== Protein profiles of cortex and hippocampus from wild-type and Ifnar1 knockout mice ==

Ifnar1 encodes a subunit of the receptor for type I interferons such as interferon-beta. Mice lacking it develop features resembling Parkinson's disease with dementia, including loss of dopaminergic neurons, alpha-synuclein inclusions and cognitive decline. Cerebral cortex and hippocampus were dissected from male wild-type and Ifnar1 knockout mice on a C57BL/6J background and analysed by label-free proteomics.

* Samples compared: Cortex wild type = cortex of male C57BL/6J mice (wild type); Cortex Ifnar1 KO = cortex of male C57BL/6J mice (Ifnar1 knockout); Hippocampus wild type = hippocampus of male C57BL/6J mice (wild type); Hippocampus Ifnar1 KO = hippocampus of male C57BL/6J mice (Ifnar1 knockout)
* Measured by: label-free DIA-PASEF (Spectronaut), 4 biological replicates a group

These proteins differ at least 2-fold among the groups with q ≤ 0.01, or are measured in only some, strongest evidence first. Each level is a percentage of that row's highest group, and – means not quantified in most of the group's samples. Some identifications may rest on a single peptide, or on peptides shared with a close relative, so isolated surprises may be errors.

Symbol	Cortex wild type	Cortex Ifnar1 KO	Hippocampus wild type	Hippocampus Ifnar1 KO
Shisa6	16	17	100	92
Iqgap2	21	21	96	100
Gria1	25	26	91	100
Cnih2	27	29	93	100
Pde10a	82	100	23	21
Cpne6	31	32	94	100
Atp2b4	100	91	26	24
Pak4	15	14	100	86
Cacng8	31	31	96	100
Nrp1	25	25	100	97
S100a10	73	100	4	–
Cacng3	100	96	40	38
Ppp1r1b	82	100	27	24
Crym	39	40	96	100
Prkar2b	95	100	37	37
Ntm	100	94	38	34
Tmem198	26	27	90	100
Adcy5	88	100	36	38
St6galnac5	27	23	100	78
Kit	34	32	100	92
Nt5dc3	43	42	88	100
Ngef	100	96	40	37
Tmem254	100	36	90	28
Ksr1	38	38	92	100
Doc2a	100	92	45	41
Gnb4	100	86	49	37
Cpne7	29	28	100	97
Arpp21	94	100	37	34
Igsf21	100	84	43	32
Th	87	100	19	28
Olfm2	100	85	43	32
Prrt1	35	38	100	93
Slc7a14	45	48	95	100
Pde1b	91	100	44	43
Cpne5	21	22	94	100
Midn	70	100	–	19
Pbxip1	81	32	100	52
Prkcg	50	52	98	100
Pcp4	92	100	27	24
Dpp10	94	100	44	49
Gfap	40	35	100	92
Wipf3	32	37	88	100
Tbc1d14	14	21	100	70
Arhgap25	97	100	34	14
Gsg1l	91	100	36	45
Camk2n1	100	92	46	48
Gabra5	36	36	100	87
Ankrd63	86	100	34	34
Cyp46a1	100	95	52	49
Cd38	38	43	88	100
Gucy1a1	93	100	42	42
Synpr	42	46	93	100
Clic6	16	16	100	45
Stk32c	100	91	44	41
Rem2	45	49	100	93
Rasgrp2	94	100	41	45
Erich5	26	32	54	100
Coq8a	48	48	96	100
Ftl1	54	100	45	66
Vat1l	100	98	42	38
Q9CPS8	98	100	58	32
Rgs14	49	45	90	100
Tanc1	48	47	100	99
Fkbp5	43	50	100	96
Bok	95	100	41	32
Ehd1	47	50	93	100
Pcp4l1	93	100	36	35
Nptx1	44	42	90	100
S100a5	–	28	–	100
Camk2d	100	99	54	48
Mcub	51	32	100	92
Trpc4	55	29	89	100
C2cd4c	100	94	51	48
Jph1	45	40	85	100
Cit	100	96	55	49
Gja1	50	52	100	96
Tfeb	–	34	100	97
Orai2	43	50	84	100
Nptx2	96	100	49	59
2010300C02Rik	50	49	100	97
Shank3	100	89	48	44
Gabra3	100	95	36	52
Prkcd	97	100	51	37
Homer2	59	49	82	100
Ajap1	100	81	36	54
Cntn4	100	92	46	32
Chchd3	90	100	48	42
Kcnab3	85	100	45	51
Gnal	71	100	42	36
Hpca	49	52	100	99
Igdcc4	36	93	89	100
Ptpn5	83	100	47	44
Hsd11b1	61	47	100	94
Zbtb20	43	52	98	100
Nat8l	83	100	49	49
Fnbp1l	98	100	43	47
Arpc5	42	46	100	97
Slit2	100	81	35	33
Slc38a3	52	49	100	49
Smim43	100	95	–	33
Dagla	52	48	100	99
Cdk18	100	94	46	42
Ipcef1	96	100	43	36
Arhgef6	50	38	100	100
Eny2	100	71	59	45
Mest	100	93	44	42
Ddc	83	100	56	50
Dgkg	43	44	100	99
Ddn	52	46	98	100
Tlcd4	90	100	35	45
Syngap1	47	50	94	100
Necap1	39	48	93	100
Gpr26	100	92	57	49
Myo1b	100	91	46	47
Col4a2	100	85	58	44
Clmn	50	63	100	96
Lrrc7	56	43	98	100
Dock4	48	56	97	100
Nudt4	100	96	65	42
Rexo2	100	100	59	47
Atp11c	43	45	100	64
Fgd4	45	55	93	100
Cdh6	94	100	48	48
Nt5e	78	100	50	49
Gal	100	90	43	46
Abtb3	100	87	57	47
Saraf	78	100	50	49
Arhgap12	50	60	100	99

Most of the varying proteins separate the two regions, not the genotypes. The AMPA receptor subunit Gria1 and its auxiliary proteins Cnih2, Cacng8 and Shisa6 peak in hippocampus, while cAMP signalling proteins typical of striatum (Pde10a, Ppp1r1b, Adcy5, Rasgrp2, Arpp21) peak in cortex, which may partly reflect adjacent tissue taken with the cortex. Tmem254 is lower in knockouts in both regions.